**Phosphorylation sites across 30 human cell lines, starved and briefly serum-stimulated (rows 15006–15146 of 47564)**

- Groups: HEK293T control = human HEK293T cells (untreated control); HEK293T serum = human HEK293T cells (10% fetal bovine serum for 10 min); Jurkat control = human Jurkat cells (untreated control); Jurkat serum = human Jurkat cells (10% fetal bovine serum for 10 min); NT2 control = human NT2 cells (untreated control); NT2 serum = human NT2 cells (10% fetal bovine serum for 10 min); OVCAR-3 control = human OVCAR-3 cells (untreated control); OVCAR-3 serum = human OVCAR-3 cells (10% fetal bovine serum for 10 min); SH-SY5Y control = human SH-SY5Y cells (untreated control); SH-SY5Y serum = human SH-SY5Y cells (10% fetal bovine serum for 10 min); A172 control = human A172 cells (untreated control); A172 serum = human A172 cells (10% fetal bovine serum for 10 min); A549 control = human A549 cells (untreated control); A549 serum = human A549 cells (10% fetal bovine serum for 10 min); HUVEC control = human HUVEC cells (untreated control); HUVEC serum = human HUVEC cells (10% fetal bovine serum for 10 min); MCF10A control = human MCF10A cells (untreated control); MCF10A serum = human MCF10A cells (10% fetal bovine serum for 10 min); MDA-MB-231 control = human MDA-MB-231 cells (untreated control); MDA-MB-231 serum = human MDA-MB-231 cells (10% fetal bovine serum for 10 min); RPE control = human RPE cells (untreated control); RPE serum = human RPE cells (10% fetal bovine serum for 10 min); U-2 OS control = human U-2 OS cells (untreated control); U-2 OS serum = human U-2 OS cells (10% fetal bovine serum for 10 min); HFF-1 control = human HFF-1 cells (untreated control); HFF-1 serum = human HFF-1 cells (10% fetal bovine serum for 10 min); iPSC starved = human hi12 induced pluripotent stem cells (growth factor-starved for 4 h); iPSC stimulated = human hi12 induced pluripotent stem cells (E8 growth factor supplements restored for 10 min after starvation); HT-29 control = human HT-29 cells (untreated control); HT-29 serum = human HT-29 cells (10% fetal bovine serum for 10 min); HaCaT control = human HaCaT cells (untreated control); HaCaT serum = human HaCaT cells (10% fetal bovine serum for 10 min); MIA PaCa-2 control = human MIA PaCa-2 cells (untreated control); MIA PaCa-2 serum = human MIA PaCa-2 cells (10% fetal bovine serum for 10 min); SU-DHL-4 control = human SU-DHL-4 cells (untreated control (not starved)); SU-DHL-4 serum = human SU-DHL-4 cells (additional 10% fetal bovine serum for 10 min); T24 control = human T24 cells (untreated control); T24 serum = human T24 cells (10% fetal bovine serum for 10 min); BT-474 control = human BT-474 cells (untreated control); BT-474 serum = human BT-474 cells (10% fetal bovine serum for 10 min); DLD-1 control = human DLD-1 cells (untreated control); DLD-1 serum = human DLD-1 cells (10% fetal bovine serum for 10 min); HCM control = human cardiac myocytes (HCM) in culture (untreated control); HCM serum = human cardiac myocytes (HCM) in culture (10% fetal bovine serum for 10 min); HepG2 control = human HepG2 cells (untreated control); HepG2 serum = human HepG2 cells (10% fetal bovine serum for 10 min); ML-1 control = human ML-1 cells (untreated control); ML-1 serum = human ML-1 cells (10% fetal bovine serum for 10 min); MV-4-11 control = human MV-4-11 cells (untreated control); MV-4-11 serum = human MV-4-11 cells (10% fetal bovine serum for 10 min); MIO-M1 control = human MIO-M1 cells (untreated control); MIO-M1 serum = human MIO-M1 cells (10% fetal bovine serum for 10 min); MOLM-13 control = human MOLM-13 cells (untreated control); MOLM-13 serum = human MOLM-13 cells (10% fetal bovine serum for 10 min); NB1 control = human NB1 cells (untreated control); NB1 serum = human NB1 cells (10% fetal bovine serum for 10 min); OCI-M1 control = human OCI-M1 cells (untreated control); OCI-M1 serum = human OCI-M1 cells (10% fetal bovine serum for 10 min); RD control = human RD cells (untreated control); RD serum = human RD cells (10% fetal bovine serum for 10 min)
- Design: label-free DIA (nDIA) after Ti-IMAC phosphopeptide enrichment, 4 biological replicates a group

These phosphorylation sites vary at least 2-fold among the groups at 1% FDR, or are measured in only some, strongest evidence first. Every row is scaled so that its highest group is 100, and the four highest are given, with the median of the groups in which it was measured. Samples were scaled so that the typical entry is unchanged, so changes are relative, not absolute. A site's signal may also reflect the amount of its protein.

Gene	Residue	Accession	Description	Levels
CDC73	S212	Q6P1J9	Parafibromin	MIO-M1 serum (100), Jurkat serum (84), HaCaT serum (76), Jurkat control (74), median of 60 (27)
ALS2CL	S636	Q60I27	ALS2 C-terminal-like protein	HaCaT control (100), HaCaT serum (50), MCF10A control (49), HT-29 control (29), median of 18 (1)
ZNF217	T648	O75362	Zinc finger protein 217	iPSC stimulated (100), iPSC starved (92), NT2 serum (72), NT2 control (72), median of 34 (8)
AAK1	S21	Q2M2I8	AP2-associated protein kinase 1	HFF-1 control (100), HCM control (60), HFF-1 serum (52), HUVEC control (44), median of 58 (13)
SHANK2	S1765	Q9UPX8	SH3 and multiple ankyrin repeat domains protein 2	NB1 serum (100), BT-474 serum (92), NB1 control (19), BT-474 control (19), median of 16 (9)
MIDEAS	S636	Q6PJG2	Mitotic deacetylase-associated SANT domain protein	MV-4-11 serum (100), SU-DHL-4 control (89), MV-4-11 control (87), SU-DHL-4 serum (83), median of 60 (33)
ATP7A	S1473	Q04656	Copper-transporting ATPase 1	Jurkat control (100), Jurkat serum (82), SU-DHL-4 control (80), SU-DHL-4 serum (66), median of 38 (13)
PHB2	S286	Q99623	Prohibitin-2	HepG2 control (100), HepG2 serum (69), MDA-MB-231 serum (53), NT2 serum (48), median of 54 (16)
DENND2B	S98	P78524	DENN domain-containing protein 2B	A172 control (100), HCM control (78), A172 serum (60), RD control (54), median of 24 (18)
TBC1D4	S341	O60343	TBC1 domain family member 4	HT-29 serum (100), HepG2 serum (93), MCF10A control (78), NT2 control (76), median of 60 (34)
PYGO2	S97	Q9BRQ0	Pygopus homolog 2	OVCAR-3 control (100), OVCAR-3 serum (93), HFF-1 serum (71), HaCaT serum (70), median of 60 (25)
SNRNP70	S410	P08621	U1 small nuclear ribonucleoprotein 70 kDa	T24 control (100), SU-DHL-4 serum (84), U-2 OS serum (51), SU-DHL-4 control (41), median of 40 (6)
FUBP3	S255	Q96I24	Far upstream element-binding protein 3	HT-29 serum (100), HT-29 control (96), BT-474 serum (15), A549 control (15), median of 22 (7)
ANAPC1	S547	Q9H1A4	Anaphase-promoting complex subunit 1	MOLM-13 control (100), SU-DHL-4 control (99), HaCaT serum (96), MOLM-13 serum (90), median of 60 (34)
PPP1R3F	S14	Q6ZSY5	Protein phosphatase 1 regulatory subunit 3F	SH-SY5Y control (100), SH-SY5Y serum (96), NT2 control (92), NB1 serum (78), median of 30 (19)
PPP1R3F	S18	Q6ZSY5	Protein phosphatase 1 regulatory subunit 3F	SH-SY5Y control (100), SH-SY5Y serum (96), NT2 control (92), NB1 serum (78), median of 30 (19)
PARD3B	S990	Q8TEW8	Partitioning defective 3 homolog B	iPSC stimulated (100), iPSC starved (80), OCI-M1 control (39), OCI-M1 serum (31), median of 26 (4)
TP63	S463	Q9H3D4	Tumor protein 63	MCF10A control (100), HaCaT control (92), HaCaT serum (83), MCF10A serum (59), median of 10 (29)
ZNF473	S157	Q8WTR7	Zinc finger protein 473	OCI-M1 control (100), HEK293T serum (99), HepG2 serum (79), MV-4-11 control (72), median of 26 (26)
CENPK	T91	Q9BS16	Centromere protein K	HFF-1 serum (100), MCF10A control (68), HUVEC control (65), HUVEC serum (52), median of 36 (17)
BAZ2A	S1747	Q9UIF9	Bromodomain adjacent to zinc finger domain protein 2A	iPSC starved (100), HEK293T control (90), HEK293T serum (85), NT2 control (81), median of 42 (23)
TOPBP1	S805	Q92547	DNA topoisomerase 2-binding protein 1	OVCAR-3 control (100), RD serum (99), RD control (99), SH-SY5Y control (96), median of 54 (42)
TNS3	S1154	Q68CZ2	Tensin-3	RPE serum (100), RPE control (92), HFF-1 control (83), HFF-1 serum (79), median of 54 (29)
SON	S283	P18583	Protein SON	MIA PaCa-2 serum (100), MIA PaCa-2 control (90), SU-DHL-4 control (86), HaCaT control (77), median of 20 (38)
COG1	S459	Q8WTW3	Conserved oligomeric Golgi complex subunit 1	MCF10A control (100), MCF10A serum (88), HepG2 control (80), MDA-MB-231 control (74), median of 60 (22)
DENND4C	S1325	Q5VZ89	DENN domain-containing protein 4C	HFF-1 serum (100), MCF10A serum (89), DLD-1 serum (79), HCM serum (78), median of 60 (19)
PPFIA1	S1172	Q13136	Liprin-alpha-1	HFF-1 control (100), RPE control (73), HCM control (72), HUVEC control (63), median of 60 (31)
HECTD4	S1943	Q9Y4D8	Probable E3 ubiquitin-protein ligase HECTD4	SU-DHL-4 control (100), OCI-M1 control (86), OCI-M1 serum (84), NB1 control (53), median of 18 (27)
FBXO42	S552	Q6P3S6	F-box only protein 42	HUVEC serum (100), T24 serum (62), HFF-1 control (61), MIA PaCa-2 control (57), median of 50 (25)
SIK3	T1217	Q9Y2K2	Serine/threonine-protein kinase SIK3	HFF-1 control (100), HFF-1 serum (98), MIO-M1 serum (84), MIO-M1 control (76), median of 42 (21)
BUD13	S258	Q9BRD0	BUD13 homolog	Jurkat control (100), Jurkat serum (95), OCI-M1 control (72), OCI-M1 serum (69), median of 44 (16)
ZNF483	S14	Q8TF39	Zinc finger protein 483	iPSC stimulated (100), iPSC starved (90), NT2 control (38), NT2 serum (38), median of 10 (2)
CSTF2T	T320	Q9H0L4	Cleavage stimulation factor subunit 2 tau variant	NB1 serum (100), MV-4-11 serum (96), RPE serum (91), MV-4-11 control (84), median of 40 (10)
HEATR1	S929	Q9H583	HEAT repeat-containing protein 1	MOLM-13 serum (100), OCI-M1 serum (82), OCI-M1 control (79), SU-DHL-4 control (73), median of 16 (21)
MKI67	T2389	P46013	Proliferation marker protein Ki-67	HaCaT serum (100), DLD-1 control (97), DLD-1 serum (97), HaCaT control (83), median of 50 (26)
TENT4A	S177	Q5XG87	Terminal nucleotidyltransferase 4A	BT-474 control (100), BT-474 serum (93), NB1 control (52), MDA-MB-231 control (46), median of 30 (24)
FEZ1	S316	Q99689	Fasciculation and elongation protein zeta-1	HUVEC control (100), HUVEC serum (94), HFF-1 serum (92), HCM control (43), median of 16 (24)
ESS2	T437	Q96DF8	Splicing factor ESS-2 homolog	MV-4-11 control (100), MV-4-11 serum (90), HT-29 serum (37), HT-29 control (32), median of 52 (13)
LDHB	S44	P07195	L-lactate dehydrogenase B chain	NT2 serum (100), iPSC stimulated (55), RPE control (41), iPSC starved (39), median of 40 (13)
PLEKHA2	S184	Q9HB19	Pleckstrin homology domain-containing family A member 2	RPE serum (100), SU-DHL-4 control (73), MIO-M1 serum (69), ML-1 serum (57), median of 58 (13)
SLC38A1	S56	Q9H2H9	Sodium-coupled neutral amino acid symporter 1	iPSC starved (100), HepG2 control (100), iPSC stimulated (96), HepG2 serum (88), median of 46 (30)
MSL1	S126	Q68DK7	Male-specific lethal 1 homolog	SU-DHL-4 control (100), SU-DHL-4 serum (92), Jurkat serum (69), Jurkat control (62), median of 60 (19)
VAPA	S164	Q9P0L0	Vesicle-associated membrane protein-associated protein A	HCM serum (100), HCM control (75), HepG2 control (36), HepG2 serum (36), median of 54 (11)
RANBP2	S2805	P49792	E3 SUMO-protein ligase RanBP2	HT-29 serum (100), HepG2 serum (86), T24 control (84), OVCAR-3 serum (82), median of 60 (57)
MYEF2	S17	Q9P2K5	Myelin expression factor 2	RPE serum (100), RPE control (96), SH-SY5Y control (59), SH-SY5Y serum (57), median of 52 (18)
DNTTIP2	S117	Q5QJE6	Deoxynucleotidyltransferase terminal-interacting protein 2	HepG2 serum (100), HepG2 control (96), OCI-M1 control (88), iPSC starved (78), median of 60 (38)
MICAL3	S1649	Q7RTP6	[F-actin]-monooxygenase MICAL3	SU-DHL-4 control (100), NB1 control (91), SU-DHL-4 serum (85), NB1 serum (75), median of 32 (18)
CTNND1	S244	O60716	Catenin delta-1	HaCaT control (100), HaCaT serum (78), BT-474 control (58), OVCAR-3 serum (52), median of 40 (10)
MED26	S314	O95402	Mediator of RNA polymerase II transcription subunit 26	MIA PaCa-2 serum (100), MIA PaCa-2 control (73), MV-4-11 serum (56), MV-4-11 control (52), median of 60 (18)
CDC42EP1	S353	Q00587	Cdc42 effector protein 1	RPE control (100), RPE serum (77), HEK293T serum (54), HFF-1 control (52), median of 44 (11)
CENPC	Y385	Q03188	Centromere protein C	MIA PaCa-2 serum (100), iPSC starved (84), MIA PaCa-2 control (82), OCI-M1 control (77), median of 50 (31)
PAN2	S1189	Q504Q3	PAN2-PAN3 deadenylation complex catalytic subunit PAN2	SU-DHL-4 control (100), SU-DHL-4 serum (94), T24 control (78), T24 serum (76), median of 24 (46)
ULK1	S477 and/or S479	O75385	Serine/threonine-protein kinase ULK1	A172 serum (100), A172 control (97), OVCAR-3 serum (69), OVCAR-3 control (64), median of 60 (17)
SLAIN2	S391	Q9P270	SLAIN motif-containing protein 2	HFF-1 control (100), MIO-M1 serum (87), MDA-MB-231 serum (87), ML-1 serum (79), median of 60 (19)
ASPSCR1	S275	Q9BZE9	Tether containing UBX domain for GLUT4	HepG2 control (100), HepG2 serum (82), NB1 control (47), NB1 serum (44), median of 60 (10)
NUP98	T1070	P52948	Nuclear pore complex protein Nup98-Nup96	DLD-1 serum (100), RPE serum (82), ML-1 serum (80), MIO-M1 serum (73), median of 56 (33)
ADGRA2	S1334	Q96PE1	Adhesion G protein-coupled receptor A2	HFF-1 control (100), HFF-1 serum (40), MIO-M1 control (8), HCM control (6), median of 12 (2)
PASK	S524	Q96RG2	PAS domain-containing serine/threonine-protein kinase	Jurkat serum (100), MOLM-13 serum (99), MOLM-13 control (93), Jurkat control (82), median of 38 (11)
ARHGAP12	S434	Q8IWW6	Rho GTPase-activating protein 12	HepG2 control (100), BT-474 serum (80), HepG2 serum (79), HT-29 serum (53), median of 38 (10)
KMT2D	S2260	O14686	Histone-lysine N-methyltransferase 2D	MV-4-11 serum (100), MV-4-11 control (89), ML-1 serum (64), HT-29 serum (60), median of 60 (21)
RIPOR1	S351	Q6ZS17	Rho family-interacting cell polarization regulator 1	HUVEC control (100), HUVEC serum (86), MDA-MB-231 control (79), RPE control (73), median of 60 (12)
ERF	T526	P50548	ETS domain-containing transcription factor ERF	MIO-M1 serum (100), MIA PaCa-2 serum (62), RPE serum (61), A172 serum (58), median of 60 (16)
DCLK2	S347	Q8N568	Serine/threonine-protein kinase DCLK2	HFF-1 control (100), A172 serum (64), A172 control (63), HFF-1 serum (23), median of 26 (8)
HIVEP2	S819	P31629	Transcription factor HIVEP2	MCF10A control (100), MCF10A serum (90), MIA PaCa-2 control (67), HT-29 control (63), median of 44 (16)
BAHCC1	S2124	Q9P281	BAH and coiled-coil domain-containing protein 1	MV-4-11 serum (100), MV-4-11 control (92), NB1 control (22), NB1 serum (19), median of 20 (10)
RIF1	S2339	Q5UIP0	Telomere-associated protein RIF1	iPSC starved (100), iPSC stimulated (96), OVCAR-3 control (86), OCI-M1 control (73), median of 36 (30)
RAB3IP	S288	Q96QF0	Rab-3A-interacting protein	MCF10A control (100), HepG2 control (92), HepG2 serum (84), T24 control (77), median of 26 (35)
KMT2D	S4974	O14686	Histone-lysine N-methyltransferase 2D	SU-DHL-4 serum (100), SH-SY5Y serum (57), SU-DHL-4 control (42), A172 serum (42), median of 30 (7)
WDFY3	S799	Q8IZQ1	WD repeat and FYVE domain-containing protein 3	HT-29 control (100), NB1 serum (88), NB1 control (75), BT-474 control (64), median of 32 (8)
LUC7L3	S110	O95232	Luc7-like protein 3	MV-4-11 control (100), MV-4-11 serum (85), RD control (36), HaCaT serum (32), median of 42 (6)
EZR	S413	P15311	Ezrin	OVCAR-3 control (100), SU-DHL-4 control (98), SU-DHL-4 serum (93), OVCAR-3 serum (59), median of 50 (12)
TPM3	S88	P06753	Tropomyosin alpha-3 chain	HFF-1 control (100), HFF-1 serum (75), MCF10A control (61), HUVEC control (57), median of 58 (19)
TLN1	T354	Q9Y490	Talin-1	HCM control (100), HCM serum (99), HFF-1 control (39), HFF-1 serum (29), median of 16 (18)
CELF2	S203	O95319	CUGBP Elav-like family member 2	MV-4-11 serum (100), MV-4-11 control (67), MOLM-13 serum (61), OCI-M1 control (58), median of 12 (32)
RAPGEF2	S960	Q9Y4G8	Rap guanine nucleotide exchange factor 2	HFF-1 control (100), HUVEC control (83), ML-1 serum (78), HCM serum (72), median of 46 (9)
NOTCH2	S1708	Q04721	Neurogenic locus notch homolog protein 2	HCM serum (100), HCM control (87), OVCAR-3 control (37), MIO-M1 serum (32), median of 26 (15)
CHD8	S432	Q9HCK8	Chromodomain-helicase-DNA-binding protein 8	BT-474 serum (100), BT-474 control (97), iPSC starved (92), iPSC stimulated (91), median of 54 (25)
SAMHD1	T21	Q9Y3Z3	Deoxynucleoside triphosphate triphosphohydrolase SAMHD1	MV-4-11 serum (100), MV-4-11 control (61), RPE serum (18), T24 serum (17), median of 32 (8)
ELFN2	S451	Q5R3F8	Protein phosphatase 1 regulatory subunit 29	ML-1 serum (100), ML-1 control (99), U-2 OS control (69), U-2 OS serum (55), median of 18 (10)
UBA1	S820	P22314	Ubiquitin-like modifier-activating enzyme 1	Jurkat serum (100), BT-474 control (83), Jurkat control (83), BT-474 serum (81), median of 54 (16)
DIAPH3	S1179	Q9NSV4	Protein diaphanous homolog 3	Jurkat control (100), Jurkat serum (91), SU-DHL-4 serum (9), MOLM-13 control (8), median of 34 (2)
MCRS1	S108	Q96EZ8	Microspherule protein 1	NB1 serum (100), NB1 control (90), SH-SY5Y control (69), MV-4-11 control (61), median of 60 (19)
RILPL2	S107	Q969X0	RILP-like protein 2	MV-4-11 serum (100), MOLM-13 serum (99), MOLM-13 control (99), MV-4-11 control (99), median of 38 (16)
YEATS2	T132	Q9ULM3	YEATS domain-containing protein 2	HUVEC serum (100), MDA-MB-231 serum (96), OCI-M1 serum (83), RPE serum (79), median of 60 (34)
SYNJ2	S1191	O15056	Synaptojanin-2	Jurkat control (100), Jurkat serum (58), HepG2 control (44), HepG2 serum (27), median of 18 (6)
MLPH	S444	Q9BV36	Melanophilin	BT-474 serum (100), BT-474 control (96), A549 serum (14), A549 control (14), median of 16 (1)
ZNF142	S1319	P52746	Zinc finger protein 142	RD control (100), OCI-M1 control (76), OCI-M1 serum (70), NB1 control (69), median of 54 (20)
MARCKS	S135	P29966	Myristoylated alanine-rich C-kinase substrate	RPE serum (100), HUVEC serum (77), MDA-MB-231 serum (63), MIO-M1 serum (62), median of 46 (29)
MAP2K7	S61	O14733	Dual specificity mitogen-activated protein kinase kinase 7	OCI-M1 control (100), OCI-M1 serum (93), HT-29 serum (69), iPSC starved (69), median of 60 (24)
FDFT1	S53	P37268	Squalene synthase	HepG2 serum (100), HepG2 control (82), SU-DHL-4 control (64), SU-DHL-4 serum (58), median of 16 (17)
MID1	S92	O15344	E3 ubiquitin-protein ligase Midline-1	T24 control (100), HEK293T control (98), NT2 control (97), T24 serum (93), median of 42 (13)
POM121C	S674	A8CG34	Nuclear envelope pore membrane protein POM 121C	MIO-M1 serum (100), Jurkat control (96), Jurkat serum (94), SH-SY5Y control (81), median of 60 (35)
MORC2	S730	Q9Y6X9	ATPase MORC2	OCI-M1 control (100), OCI-M1 serum (88), NT2 control (80), iPSC starved (79), median of 54 (20)
ARHGEF2	S109	Q92974	Rho guanine nucleotide exchange factor 2	HCM control (100), HFF-1 control (74), SH-SY5Y control (63), MOLM-13 control (58), median of 40 (15)
PML	S8	P29590	Protein PML	HUVEC control (100), HUVEC serum (93), HFF-1 control (93), HFF-1 serum (89), median of 60 (9)
DOK7	S419	Q18PE1	Protein Dok-7	DLD-1 control (100), HT-29 serum (83), HT-29 control (74), MCF10A control (70), median of 28 (19)
JUP	S671	P14923	Junction plakoglobin	HaCaT serum (100), HaCaT control (82), HT-29 serum (63), BT-474 control (57), median of 20 (21)
MKI67	T1193 and/or T2285	P46013	Proliferation marker protein Ki-67	HaCaT serum (100), HaCaT control (94), DLD-1 serum (92), DLD-1 control (85), median of 60 (39)
ZNF318	T1883	Q5VUA4	Zinc finger protein 318	HEK293T control (100), iPSC starved (93), HEK293T serum (86), SU-DHL-4 control (84), median of 54 (18)
SHROOM2	S1171 and/or S1173	Q13796	Protein Shroom2	HUVEC control (100), NT2 control (89), NT2 serum (63), HUVEC serum (58), median of 30 (16)
MDC1	T1403	Q14676	Mediator of DNA damage checkpoint protein 1	MOLM-13 serum (100), OCI-M1 serum (98), MOLM-13 control (93), OCI-M1 control (88), median of 56 (19)
AHCTF1	S2120	Q8WYP5	Protein ELYS	iPSC stimulated (100), OCI-M1 control (97), MOLM-13 serum (95), MOLM-13 control (88), median of 60 (32)
AUNIP	S267	Q9H7T9	Aurora kinase A- and ninein-interacting protein	iPSC starved (100), iPSC stimulated (63), NT2 serum (57), NT2 control (56), median of 50 (12)
CRYBG2	S627	Q8N1P7	Beta/gamma crystallin domain-containing protein 2	DLD-1 serum (100), DLD-1 control (89), HaCaT serum (24), HaCaT control (23), median of 12 (8)
SRBD1	S90	Q8N5C6	S1 RNA-binding domain-containing protein 1	iPSC stimulated (100), iPSC starved (98), DLD-1 control (88), DLD-1 serum (76), median of 30 (28)
CPEB4	S97	Q17RY0	Cytoplasmic polyadenylation element-binding protein 4	MCF10A control (100), RPE serum (97), RPE control (87), MCF10A serum (86), median of 56 (12)
SBF2	S1269	Q86WG5	Myotubularin-related protein 13	HCM serum (100), HCM control (94), HFF-1 serum (79), HUVEC serum (78), median of 32 (13)
SUMO1	S2	P63165	Small ubiquitin-related modifier 1	SH-SY5Y control (100), HEK293T control (90), Jurkat control (89), OVCAR-3 control (74), median of 60 (22)
PSMB10	S230	P40306	Proteasome subunit beta type-10	OCI-M1 serum (100), OCI-M1 control (93), T24 control (83), HaCaT control (78), median of 48 (28)
GRHL3	S493	Q8TE85	Grainyhead-like protein 3 homolog	DLD-1 control (100), DLD-1 serum (87), HaCaT control (67), MCF10A control (66), median of 16 (14)
SFSWAP	S897	Q12872	Splicing factor, suppressor of white-apricot homolog	NT2 control (100), NT2 serum (67), HEK293T control (60), HEK293T serum (53), median of 46 (12)
PALLD	S479	Q8WX93	Palladin	HFF-1 control (100), U-2 OS serum (98), U-2 OS control (87), HCM serum (63), median of 20 (22)
RELB	S37	Q01201	Transcription factor RelB	OCI-M1 serum (100), HCM serum (88), OCI-M1 control (74), HCM control (73), median of 56 (13)
MAP1A	S644	P78559	Microtubule-associated protein 1A	HFF-1 control (100), A172 control (93), A172 serum (90), Jurkat control (83), median of 26 (25)
DNTTIP2	S239	Q5QJE6	Deoxynucleotidyltransferase terminal-interacting protein 2	HepG2 control (100), OCI-M1 control (67), RD serum (66), Jurkat control (64), median of 50 (27)
TXLNA	S148	P40222	Alpha-taxilin	T24 control (100), U-2 OS control (50), U-2 OS serum (48), T24 serum (41), median of 40 (11)
PTPN11	S36	Q06124	Tyrosine-protein phosphatase non-receptor type 11	HFF-1 control (100), HFF-1 serum (88), HepG2 control (42), HepG2 serum (40), median of 56 (10)
SCAF11	S687	Q99590	Protein SCAF11	SU-DHL-4 control (100), SU-DHL-4 serum (100), HaCaT serum (76), HaCaT control (58), median of 20 (20)
SLC20A2	S268	Q08357	Sodium-dependent phosphate transporter 2	MCF10A serum (100), OVCAR-3 serum (95), MCF10A control (84), OVCAR-3 control (80), median of 50 (18)
PRR12	S444	Q9ULL5	Proline-rich protein 12	SH-SY5Y control (100), SH-SY5Y serum (83), MV-4-11 serum (73), HT-29 serum (71), median of 38 (45)
TBX2	S386	Q13207	T-box transcription factor TBX2	SH-SY5Y control (100), SH-SY5Y serum (70), NB1 serum (21), MIA PaCa-2 serum (17), median of 18 (6)
NANOS1	S10	Q8WY41	Nanos homolog 1	SH-SY5Y control (100), DLD-1 control (97), SH-SY5Y serum (89), DLD-1 serum (66), median of 26 (11)
SNTB2	S233	Q13425	Beta-2-syntrophin	HUVEC control (100), HUVEC serum (95), MIO-M1 control (48), RPE control (47), median of 58 (21)
TJP1	S1579	Q07157	Tight junction protein 1	HFF-1 serum (100), HFF-1 control (92), ML-1 control (76), HUVEC serum (68), median of 50 (24)
RPS6KA6	S389	Q9UK32	Ribosomal protein S6 kinase alpha-6	NT2 serum (100), NT2 control (68), ML-1 control (66), NB1 control (57), median of 36 (21)
DNM2	T755	P50570	Dynamin-2	BT-474 serum (100), OCI-M1 control (93), OCI-M1 serum (85), HaCaT control (82), median of 56 (16)
NHSL1	S1386	Q5SYE7	NHS-like protein 1	HUVEC control (100), HepG2 control (89), HepG2 serum (79), MCF10A control (65), median of 46 (27)
MAML1	S261	Q92585	Mastermind-like protein 1	Jurkat serum (100), MV-4-11 control (87), MV-4-11 serum (75), iPSC stimulated (64), median of 30 (16)
PHF12	T880	Q96QT6	PHD finger protein 12	NB1 serum (100), NB1 control (79), HT-29 serum (73), T24 control (62), median of 58 (19)
ZNF687	T191	Q8N1G0	Zinc finger protein 687	NB1 control (100), NB1 serum (83), HepG2 control (72), MIA PaCa-2 serum (69), median of 58 (22)
IQCB1	S572	Q15051	IQ calmodulin-binding motif-containing protein 1	Jurkat control (100), NT2 control (96), NT2 serum (78), Jurkat serum (48), median of 16 (2)
DYNC1LI2	S256	O43237	Cytoplasmic dynein 1 light intermediate chain 2	MOLM-13 control (100), MOLM-13 serum (99), OCI-M1 serum (73), OCI-M1 control (45), median of 8 (4)
CDKL5	S377	O76039	Cyclin-dependent kinase-like 5	NB1 serum (100), A549 serum (99), HFF-1 serum (96), A549 control (85), median of 36 (39)
ITSN1	T1144	Q15811	Intersectin-1	NB1 control (100), NB1 serum (79), HUVEC control (75), HUVEC serum (57), median of 36 (13)
ABL2	S72	P42684	Tyrosine-protein kinase ABL2	NB1 control (100), MCF10A control (70), OCI-M1 control (58), NT2 serum (46), median of 30 (8)
TSC22D4	T57	Q9Y3Q8	TSC22 domain family protein 4	HFF-1 control (100), MIO-M1 control (56), HT-29 control (52), HT-29 serum (40), median of 50 (9)
RAPGEF1	S335	Q13905	Rap guanine nucleotide exchange factor 1	MIO-M1 serum (100), RPE serum (96), MV-4-11 control (83), MV-4-11 serum (82), median of 58 (26)
PLEKHG5	S937	O94827	Pleckstrin homology domain-containing family G member 5	RPE control (100), HUVEC control (34), MCF10A control (33), HaCaT control (29), median of 20 (12)
ARHGAP21	S1605	Q5T5U3	Rho GTPase-activating protein 21	RPE serum (100), MDA-MB-231 serum (93), RPE control (69), HFF-1 control (68), median of 42 (29)
FOXC1	S241	Q12948	Forkhead box protein C1	HEK293T control (100), HEK293T serum (83), MCF10A control (36), HCM control (31), median of 36 (8)
USP21	S113	Q9UK80	Ubiquitin carboxyl-terminal hydrolase 21	MCF10A serum (100), MCF10A control (81), SH-SY5Y serum (74), HEK293T serum (68), median of 14 (44)